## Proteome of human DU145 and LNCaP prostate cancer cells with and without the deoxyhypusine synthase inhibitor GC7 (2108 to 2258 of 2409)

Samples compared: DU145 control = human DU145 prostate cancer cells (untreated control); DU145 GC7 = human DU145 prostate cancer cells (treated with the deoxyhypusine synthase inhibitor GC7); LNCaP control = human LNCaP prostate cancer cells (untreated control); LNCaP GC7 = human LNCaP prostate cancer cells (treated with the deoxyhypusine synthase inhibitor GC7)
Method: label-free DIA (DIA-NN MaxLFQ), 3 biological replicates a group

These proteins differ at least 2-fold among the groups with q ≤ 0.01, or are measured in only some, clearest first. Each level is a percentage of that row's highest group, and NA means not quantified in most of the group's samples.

AURKB – Aurora kinase B [DU145 control = 100, DU145 GC7 = 52, LNCaP control = 44, LNCaP GC7 = 40]
RAB11FIP5 – Rab11 family-interacting protein 5 [DU145 control = 89, DU145 GC7 = 100, LNCaP control = 50, LNCaP GC7 = 54]
GEN1 – Flap endonuclease GEN homolog 1 [DU145 control = 100, DU145 GC7 = 75, LNCaP control = 47, LNCaP GC7 = 37]
MED25 – Mediator of RNA polymerase II transcription subunit 25 [DU145 control = NA, DU145 GC7 = 36, LNCaP control = 100, LNCaP GC7 = 85]
SMAD1/SMAD5 – Mothers against decapentaplegic homolog 1 [DU145 control = 67, DU145 GC7 = 34, LNCaP control = 87, LNCaP GC7 = 100]
R3HCC1 – R3H and coiled-coil domain-containing protein 1 [DU145 control = NA, DU145 GC7 = 48, LNCaP control = 100, LNCaP GC7 = 100]
ACD – Adrenocortical dysplasia protein homolog [DU145 control = 100, DU145 GC7 = 95, LNCaP control = NA, LNCaP GC7 = 35]
BORCS5 – BLOC-1-related complex subunit 5 [DU145 control = 36, DU145 GC7 = 47, LNCaP control = 58, LNCaP GC7 = 100]
XRCC3 – DNA repair protein XRCC3 [DU145 control = 100, DU145 GC7 = 52, LNCaP control = 37, LNCaP GC7 = NA]
BCL10 – B-cell lymphoma/leukemia 10 [DU145 control = 52, DU145 GC7 = 47, LNCaP control = 80, LNCaP GC7 = 100]
MPHOSPH6 – M-phase phosphoprotein 6 [DU145 control = 91, DU145 GC7 = 100, LNCaP control = 45, LNCaP GC7 = 45]
AHDC1 – Transcription factor Gibbin [DU145 control = 97, DU145 GC7 = 100, LNCaP control = 49, LNCaP GC7 = 51]
ZNF217 – Zinc finger protein 217 [DU145 control = 72, DU145 GC7 = 48, LNCaP control = 92, LNCaP GC7 = 100]
SCML2 – Sex comb on midleg-like protein 2 [DU145 control = 50, DU145 GC7 = 49, LNCaP control = 93, LNCaP GC7 = 100]
EPHB3/EPHB4 – Ephrin type-B receptor 3 [DU145 control = 50, DU145 GC7 = 40, LNCaP control = 100, LNCaP GC7 = 90]
ZNF428 – Zinc finger protein 428 [DU145 control = 43, DU145 GC7 = 33, LNCaP control = 75, LNCaP GC7 = 100]
OXR1 – Oxidation resistance protein 1 [DU145 control = 61, DU145 GC7 = 49, LNCaP control = 100, LNCaP GC7 = 93]
ACTR5 – Actin-related protein 5 [DU145 control = 100, DU145 GC7 = 91, LNCaP control = 49, LNCaP GC7 = 52]
DLGAP5 – Disks large-associated protein 5 [DU145 control = 100, DU145 GC7 = 65, LNCaP control = 51, LNCaP GC7 = 47]
NAA40 – N-alpha-acetyltransferase 40 [DU145 control = 100, DU145 GC7 = 100, LNCaP control = 46, LNCaP GC7 = 48]
MRPL10 – Large ribosomal subunit protein uL10m [DU145 control = 72, DU145 GC7 = 41, LNCaP control = 100, LNCaP GC7 = 55]
CASC3 – Protein CASC3 [DU145 control = 91, DU145 GC7 = 100, LNCaP control = 50, LNCaP GC7 = 55]
BTN2A1 – Butyrophilin subfamily 2 member A1 [DU145 control = 93, DU145 GC7 = 100, LNCaP control = 44, LNCaP GC7 = 40]
CCDC88A – Girdin [DU145 control = 100, DU145 GC7 = 77, LNCaP control = 40, LNCaP GC7 = 34]
FIG4 – Polyphosphoinositide phosphatase [DU145 control = 100, DU145 GC7 = 92, LNCaP control = 57, LNCaP GC7 = 41]
TSC22D4 – TSC22 domain family protein 4 [DU145 control = 39, DU145 GC7 = NA, LNCaP control = 100, LNCaP GC7 = 82]
ZMIZ1 – Zinc finger MIZ domain-containing protein 1 [DU145 control = 55, DU145 GC7 = 39, LNCaP control = 98, LNCaP GC7 = 100]
RAB9A – Ras-related protein Rab-9A [DU145 control = 68, DU145 GC7 = 43, LNCaP control = 100, LNCaP GC7 = 97]
RNF220 – E3 ubiquitin-protein ligase RNF220 [DU145 control = 50, DU145 GC7 = 45, LNCaP control = 100, LNCaP GC7 = 94]
WDR37 – WD repeat-containing protein 37 [DU145 control = 55, DU145 GC7 = 49, LNCaP control = 92, LNCaP GC7 = 100]
BLM – RecQ-like DNA helicase BLM [DU145 control = 100, DU145 GC7 = 84, LNCaP control = 45, LNCaP GC7 = 47]
PHF12 – PHD finger protein 12 [DU145 control = 78, DU145 GC7 = 39, LNCaP control = 96, LNCaP GC7 = 100]
POLI – DNA polymerase iota [DU145 control = NA, DU145 GC7 = 42, LNCaP control = 80, LNCaP GC7 = 100]
FSAF1 – 40S small subunit processome assembly factor 1 [DU145 control = 79, DU145 GC7 = 100, LNCaP control = NA, LNCaP GC7 = 35]
SYNJ1 – Synaptojanin-1 [DU145 control = 100, DU145 GC7 = 80, LNCaP control = 54, LNCaP GC7 = 46]
NUDT14 – Uridine diphosphate glucose pyrophosphatase NUDT14 [DU145 control = 71, DU145 GC7 = 37, LNCaP control = 81, LNCaP GC7 = 100]
MAGI1 – Membrane-associated guanylate kinase, WW and PDZ domain-containing protein 1 [DU145 control = NA, DU145 GC7 = 45, LNCaP control = 97, LNCaP GC7 = 100]
KCT2 – Keratinocyte-associated transmembrane protein 2 [DU145 control = 44, DU145 GC7 = 43, LNCaP control = 94, LNCaP GC7 = 100]
D2HGDH – D-2-hydroxyglutarate dehydrogenase, mitochondrial [DU145 control = 48, DU145 GC7 = NA, LNCaP control = 100, LNCaP GC7 = 63]
VEZF1 – Vascular endothelial zinc finger 1 [DU145 control = 98, DU145 GC7 = 100, LNCaP control = 47, LNCaP GC7 = 56]
SEC61A2 – Protein transport protein Sec61 subunit alpha isoform 2 [DU145 control = 95, DU145 GC7 = 100, LNCaP control = 41, LNCaP GC7 = 35]
NPC1 – NPC intracellular cholesterol transporter 1 [DU145 control = 78, DU145 GC7 = 100, LNCaP control = 49, LNCaP GC7 = 46]
SIN3B – Paired amphipathic helix protein Sin3b [DU145 control = 63, DU145 GC7 = 50, LNCaP control = 93, LNCaP GC7 = 100]
DHRSX – Polyprenol dehydrogenase [DU145 control = 90, DU145 GC7 = 100, LNCaP control = 43, LNCaP GC7 = 46]
FDX1 – Adrenodoxin, mitochondrial [DU145 control = 60, DU145 GC7 = 45, LNCaP control = 88, LNCaP GC7 = 100]
RAD54B – DNA repair and recombination protein RAD54B [DU145 control = 100, DU145 GC7 = 56, LNCaP control = 51, LNCaP GC7 = 35]
FGGY – FGGY carbohydrate kinase domain-containing protein [DU145 control = NA, DU145 GC7 = 44, LNCaP control = 80, LNCaP GC7 = 100]
KATNA1 – Katanin p60 ATPase-containing subunit A1 [DU145 control = 46, DU145 GC7 = 71, LNCaP control = 86, LNCaP GC7 = 100]
LIMS1 – LIM and senescent cell antigen-like-containing domain protein 1 [DU145 control = 100, DU145 GC7 = 80, LNCaP control = 49, LNCaP GC7 = 49]
PISD – Phosphatidylserine decarboxylase proenzyme, mitochondrial [DU145 control = 66, DU145 GC7 = 50, LNCaP control = 100, LNCaP GC7 = 92]
ARL8B – ADP-ribosylation factor-like protein 8B [DU145 control = 46, DU145 GC7 = 56, LNCaP control = 97, LNCaP GC7 = 100]
SLC7A5 – Large neutral amino acids transporter small subunit 1 [DU145 control = 58, DU145 GC7 = 100, LNCaP control = NA, LNCaP GC7 = NA]
DNAJC5 – DnaJ homolog subfamily C member 5 [DU145 control = 49, DU145 GC7 = 51, LNCaP control = 94, LNCaP GC7 = 100]
STK32C – Serine/threonine-protein kinase 32C [DU145 control = 42, DU145 GC7 = 63, LNCaP control = 96, LNCaP GC7 = 100]
SPG7 – Mitochondrial inner membrane m-AAA protease component paraplegin [DU145 control = 57, DU145 GC7 = 49, LNCaP control = 100, LNCaP GC7 = 78]
ASF1A – Histone chaperone ASF1A [DU145 control = 45, DU145 GC7 = 60, LNCaP control = 90, LNCaP GC7 = 100]
PYM1 – Partner of Y14 and mago [DU145 control = 45, DU145 GC7 = 48, LNCaP control = 70, LNCaP GC7 = 100]
SDR39U1 – Epimerase family protein SDR39U1 [DU145 control = 38, DU145 GC7 = 37, LNCaP control = 100, LNCaP GC7 = 75]
SELENON – Selenoprotein N [DU145 control = 39, DU145 GC7 = 64, LNCaP control = 69, LNCaP GC7 = 100]
NCS1 – Neuronal calcium sensor 1 [DU145 control = 46, DU145 GC7 = 55, LNCaP control = 100, LNCaP GC7 = 88]
HUS1 – Checkpoint protein HUS1 [DU145 control = 98, DU145 GC7 = 100, LNCaP control = 46, LNCaP GC7 = 59]
MTERF3 – Transcription termination factor 3, mitochondrial [DU145 control = 100, DU145 GC7 = 37, LNCaP control = 92, LNCaP GC7 = 43]
EP300 – Histone acetyltransferase p300 [DU145 control = 40, DU145 GC7 = 48, LNCaP control = 100, LNCaP GC7 = 99]
CIAO3 – Cytosolic iron-sulfur assembly component 3 [DU145 control = 63, DU145 GC7 = 45, LNCaP control = 91, LNCaP GC7 = 100]
MCRIP2 – MAPK regulated corepressor interacting protein 2 [DU145 control = 65, DU145 GC7 = 42, LNCaP control = 90, LNCaP GC7 = 100]
ANKRD44 – Serine/threonine-protein phosphatase 6 regulatory ankyrin repeat subunit B [DU145 control = 37, DU145 GC7 = 58, LNCaP control = 77, LNCaP GC7 = 100]
SMIM12 – Small integral membrane protein 12 [DU145 control = 44, DU145 GC7 = 64, LNCaP control = 97, LNCaP GC7 = 100]
PRC1 – Protein regulator of cytokinesis 1 [DU145 control = 100, DU145 GC7 = 51, LNCaP control = 55, LNCaP GC7 = 47]
NUP42 – Nucleoporin NUP42 [DU145 control = 87, DU145 GC7 = 100, LNCaP control = 48, LNCaP GC7 = 50]
MTG2 – Mitochondrial ribosome-associated GTPase 2 [DU145 control = 46, DU145 GC7 = NA, LNCaP control = 100, LNCaP GC7 = 55]
YBEY – Endoribonuclease YbeY [DU145 control = 100, DU145 GC7 = 47, LNCaP control = NA, LNCaP GC7 = NA]
BCL9L – B-cell CLL/lymphoma 9-like protein [DU145 control = 93, DU145 GC7 = 100, LNCaP control = 55, LNCaP GC7 = 50]
ASAP2 – Arf-GAP with SH3 domain, ANK repeat and PH domain-containing protein 2 [DU145 control = 86, DU145 GC7 = 100, LNCaP control = NA, LNCaP GC7 = 39]
MTO1 – 5-taurinomethyluridine-[tRNA] synthase subunit MTO1, mitochondrial [DU145 control = 48, DU145 GC7 = NA, LNCaP control = 100, LNCaP GC7 = 53]
RSBN1 – Lysine-specific demethylase 9 [DU145 control = 45, DU145 GC7 = 55, LNCaP control = 97, LNCaP GC7 = 100]
IFT74 – Intraflagellar transport protein 74 homolog [DU145 control = 49, DU145 GC7 = 59, LNCaP control = 100, LNCaP GC7 = 100]
CLYBL – Citramalyl-CoA lyase, mitochondrial [DU145 control = 46, DU145 GC7 = NA, LNCaP control = 88, LNCaP GC7 = 100]
IFI16 – Gamma-interferon-inducible protein 16 [DU145 control = 39, DU145 GC7 = 100, LNCaP control = NA, LNCaP GC7 = NA]
ELOVL5 – Very long chain fatty acid elongase 5 [DU145 control = 44, DU145 GC7 = 46, LNCaP control = 100, LNCaP GC7 = 100]
CGNL1 – Cingulin-like protein 1 [DU145 control = 54, DU145 GC7 = 44, LNCaP control = 100, LNCaP GC7 = 85]
YEATS2 – YEATS domain-containing protein 2 [DU145 control = 63, DU145 GC7 = 49, LNCaP control = 100, LNCaP GC7 = 97]
DNAJC30 – DnaJ homolog subfamily C member 30, mitochondrial [DU145 control = 69, DU145 GC7 = 43, LNCaP control = 100, LNCaP GC7 = 93]
MRPS10 – Small ribosomal subunit protein uS10m [DU145 control = 91, DU145 GC7 = 45, LNCaP control = 100, LNCaP GC7 = NA]
PACS2 – Phosphofurin acidic cluster sorting protein 2 [DU145 control = 42, DU145 GC7 = 45, LNCaP control = 85, LNCaP GC7 = 100]
TOR1A – Torsin-1A [DU145 control = 75, DU145 GC7 = 100, LNCaP control = 46, LNCaP GC7 = 61]
LRCH1 – Leucine-rich repeat and calponin homology domain-containing protein 1 [DU145 control = 62, DU145 GC7 = 100, LNCaP control = 45, LNCaP GC7 = 43]
ATM – Serine-protein kinase ATM [DU145 control = 80, DU145 GC7 = 100, LNCaP control = 50, LNCaP GC7 = 45]
NEPRO – Nucleolus and neural progenitor protein [DU145 control = 49, DU145 GC7 = 57, LNCaP control = 100, LNCaP GC7 = 100]
DYNC2H1 – Cytoplasmic dynein 2 heavy chain 1 [DU145 control = 63, DU145 GC7 = 100, LNCaP control = 48, LNCaP GC7 = 40]
HDAC7 – Histone deacetylase 7 [DU145 control = 100, DU145 GC7 = 93, LNCaP control = 52, LNCaP GC7 = 38]
TMEM115 – Transmembrane protein 115 [DU145 control = 50, DU145 GC7 = 66, LNCaP control = 86, LNCaP GC7 = 100]
RPAP2 – Putative RNA polymerase II subunit B1 CTD phosphatase RPAP2 [DU145 control = 60, DU145 GC7 = 49, LNCaP control = 94, LNCaP GC7 = 100]
SMARCD1 – SWI/SNF-related matrix-associated actin-dependent regulator of chromatin subfamily D member 1 [DU145 control = 95, DU145 GC7 = 100, LNCaP control = 63, LNCaP GC7 = 49]
LRRC8E – Volume-regulated anion channel subunit LRRC8E [DU145 control = 57, DU145 GC7 = 47, LNCaP control = 100, LNCaP GC7 = 96]
ASF1B – Histone chaperone ASF1B [DU145 control = 79, DU145 GC7 = 43, LNCaP control = 99, LNCaP GC7 = 100]
TLK1 – Serine/threonine-protein kinase tousled-like 1 [DU145 control = 100, DU145 GC7 = 77, LNCaP control = 50, LNCaP GC7 = 42]
KBTBD2 – Kelch repeat and BTB domain-containing protein 2 [DU145 control = 100, DU145 GC7 = 75, LNCaP control = NA, LNCaP GC7 = 45]
UTP15 – U3 small nucleolar RNA-associated protein 15 homolog [DU145 control = 70, DU145 GC7 = 100, LNCaP control = 54, LNCaP GC7 = 48]
RTL8C – Retrotransposon Gag-like protein 8C [DU145 control = 48, DU145 GC7 = 51, LNCaP control = 100, LNCaP GC7 = 89]
SLC35F6 – Solute carrier family 35 member F6 [DU145 control = 73, DU145 GC7 = 100, LNCaP control = 49, LNCaP GC7 = 56]
PFDN6 – Prefoldin subunit 6 [DU145 control = 100, DU145 GC7 = 74, LNCaP control = 46, LNCaP GC7 = 64]
EIF1AD – Probable RNA-binding protein EIF1AD [DU145 control = 77, DU145 GC7 = 100, LNCaP control = 45, LNCaP GC7 = 64]
MADD – MAP kinase-activating death domain protein [DU145 control = 45, DU145 GC7 = 100, LNCaP control = 92, LNCaP GC7 = 79]
RREB1 – Ras-responsive element-binding protein 1 [DU145 control = 65, DU145 GC7 = 50, LNCaP control = 100, LNCaP GC7 = 95]
MICU2 – Calcium uptake protein 2, mitochondrial [DU145 control = 100, DU145 GC7 = 80, LNCaP control = 46, LNCaP GC7 = 50]
WIPF2 – WAS/WASL-interacting protein family member 2 [DU145 control = 92, DU145 GC7 = 100, LNCaP control = 45, LNCaP GC7 = 47]
GCSH – Glycine cleavage system H protein, mitochondrial [DU145 control = 50, DU145 GC7 = 53, LNCaP control = 89, LNCaP GC7 = 100]
SLC16A1 – Monocarboxylate transporter 1 [DU145 control = 48, DU145 GC7 = 68, LNCaP control = 86, LNCaP GC7 = 100]
SLC67A1 – Solute carrier family 67 member A1 [DU145 control = 61, DU145 GC7 = 100, LNCaP control = 43, LNCaP GC7 = 67]
LATS1 – Serine/threonine-protein kinase LATS1 [DU145 control = NA, DU145 GC7 = 46, LNCaP control = 100, LNCaP GC7 = 93]
RTN4IP1 – NAD(P)H oxidoreductase RTN4IP1, mitochondrial [DU145 control = 48, DU145 GC7 = NA, LNCaP control = 100, LNCaP GC7 = 76]
TRMT10A – tRNA methyltransferase 10 homolog A [DU145 control = 55, DU145 GC7 = 49, LNCaP control = 92, LNCaP GC7 = 100]
OSBPL1A – Oxysterol-binding protein-related protein 1 [DU145 control = 45, DU145 GC7 = 47, LNCaP control = 93, LNCaP GC7 = 100]
SYDE1 – Rho GTPase-activating protein SYDE1 [DU145 control = 100, DU145 GC7 = 41, LNCaP control = NA, LNCaP GC7 = NA]
BRD4 – Bromodomain-containing protein 4 [DU145 control = 60, DU145 GC7 = 50, LNCaP control = 92, LNCaP GC7 = 100]
EDRF1 – Erythroid differentiation-related factor 1 [DU145 control = 91, DU145 GC7 = 100, LNCaP control = 59, LNCaP GC7 = 48]
ISCA2 – Iron-sulfur cluster assembly 2 homolog, mitochondrial [DU145 control = 70, DU145 GC7 = 50, LNCaP control = 96, LNCaP GC7 = 100]
PARP14 – Protein mono-ADP-ribosyltransferase PARP14 [DU145 control = 100, DU145 GC7 = 73, LNCaP control = 44, LNCaP GC7 = NA]
TMEM223 – Transmembrane protein 223 [DU145 control = 57, DU145 GC7 = 50, LNCaP control = 81, LNCaP GC7 = 100]
GTPBP6 – Putative GTP-binding protein 6 [DU145 control = 44, DU145 GC7 = NA, LNCaP control = 100, LNCaP GC7 = 85]
CIB1 – Calcium and integrin-binding protein 1 [DU145 control = 78, DU145 GC7 = 44, LNCaP control = 95, LNCaP GC7 = 100]
ENDOG – Endonuclease G, mitochondrial [DU145 control = 100, DU145 GC7 = 46, LNCaP control = 83, LNCaP GC7 = 86]
RNASEH1 – Ribonuclease H1 [DU145 control = 100, DU145 GC7 = 45, LNCaP control = 65, LNCaP GC7 = 44]
ZKSCAN1 – Zinc finger protein with KRAB and SCAN domains 1 [DU145 control = 46, DU145 GC7 = 78, LNCaP control = 88, LNCaP GC7 = 100]
ABCD4 – Lysosomal cobalamin transporter ABCD4 [DU145 control = 69, DU145 GC7 = 100, LNCaP control = NA, LNCaP GC7 = 47]
CEP85 – Centrosomal protein of 85 kDa [DU145 control = 100, DU145 GC7 = 88, LNCaP control = 49, LNCaP GC7 = 56]
SCAMP4 – Secretory carrier-associated membrane protein 4 [DU145 control = 48, DU145 GC7 = 56, LNCaP control = 85, LNCaP GC7 = 100]
RNF114 – E3 ubiquitin-protein ligase RNF114 [DU145 control = 92, DU145 GC7 = 100, LNCaP control = 49, LNCaP GC7 = 70]
ETNK1 – Ethanolamine kinase 1 [DU145 control = 100, DU145 GC7 = 61, LNCaP control = 47, LNCaP GC7 = 46]
TP53I11 – Tumor protein p53-inducible protein 11 [DU145 control = 82, DU145 GC7 = 100, LNCaP control = 42, LNCaP GC7 = NA]
COQ8B – Atypical kinase COQ8B, mitochondrial [DU145 control = 93, DU145 GC7 = NA, LNCaP control = 100, LNCaP GC7 = 47]
MELK – Maternal embryonic leucine zipper kinase [DU145 control = 100, DU145 GC7 = 58, LNCaP control = 67, LNCaP GC7 = 46]
PTPRS – Receptor-type tyrosine-protein phosphatase S [DU145 control = 62, DU145 GC7 = 48, LNCaP control = 100, LNCaP GC7 = 98]
ENTPD5 – Nucleoside diphosphate phosphatase ENTPD5 [DU145 control = 48, DU145 GC7 = 47, LNCaP control = 79, LNCaP GC7 = 100]
CAAP1 – Caspase activity and apoptosis inhibitor 1 [DU145 control = 100, DU145 GC7 = 84, LNCaP control = 45, LNCaP GC7 = 55]
MAP2K7 – Dual specificity mitogen-activated protein kinase kinase 7 [DU145 control = 45, DU145 GC7 = 52, LNCaP control = 100, LNCaP GC7 = 84]
CAMK2G – Calcium/calmodulin-dependent protein kinase type II subunit gamma [DU145 control = 91, DU145 GC7 = 100, LNCaP control = 49, LNCaP GC7 = 60]
SCAP – Sterol regulatory element-binding protein cleavage-activating protein [DU145 control = 49, DU145 GC7 = 56, LNCaP control = 100, LNCaP GC7 = 97]
LAGE3 – EKC/KEOPS complex subunit LAGE3 [DU145 control = 49, DU145 GC7 = 57, LNCaP control = 100, LNCaP GC7 = 93]
DHX35 – Probable ATP-dependent RNA helicase DHX35 [DU145 control = 94, DU145 GC7 = 100, LNCaP control = 50, LNCaP GC7 = 51]
MAZ – Myc-associated zinc finger protein [DU145 control = 57, DU145 GC7 = 48, LNCaP control = 91, LNCaP GC7 = 100]
LRCH4 – Leucine-rich repeat and calponin homology domain-containing protein 4 [DU145 control = 45, DU145 GC7 = 60, LNCaP control = 98, LNCaP GC7 = 100]
POMGNT1 – Protein O-linked-mannose beta-1,2-N-acetylglucosaminyltransferase 1 [DU145 control = 72, DU145 GC7 = 48, LNCaP control = 100, LNCaP GC7 = 73]
LETMD1 – LETM1 domain-containing protein 1 [DU145 control = 47, DU145 GC7 = 48, LNCaP control = 78, LNCaP GC7 = 100]
ITGB5 – Integrin beta-5 [DU145 control = 100, DU145 GC7 = 73, LNCaP control = 49, LNCaP GC7 = 52]
NDUFS6 – NADH dehydrogenase [ubiquinone] iron-sulfur protein 6, mitochondrial [DU145 control = 88, DU145 GC7 = 48, LNCaP control = 100, LNCaP GC7 = 83]
HAUS2 – HAUS augmin-like complex subunit 2 [DU145 control = 86, DU145 GC7 = 100, LNCaP control = 48, LNCaP GC7 = 57]
KYAT1 – Kynurenine--oxoglutarate transaminase 1 [DU145 control = 100, DU145 GC7 = 94, LNCaP control = 47, LNCaP GC7 = 51]
CENPH – Centromere protein H [DU145 control = 100, DU145 GC7 = 93, LNCaP control = 61, LNCaP GC7 = 47]
DCAF16 – DDB1- and CUL4-associated factor 16 [DU145 control = 55, DU145 GC7 = 49, LNCaP control = 96, LNCaP GC7 = 100]
PHACTR4 – Phosphatase and actin regulator 4 [DU145 control = 87, DU145 GC7 = 100, LNCaP control = 47, LNCaP GC7 = 61]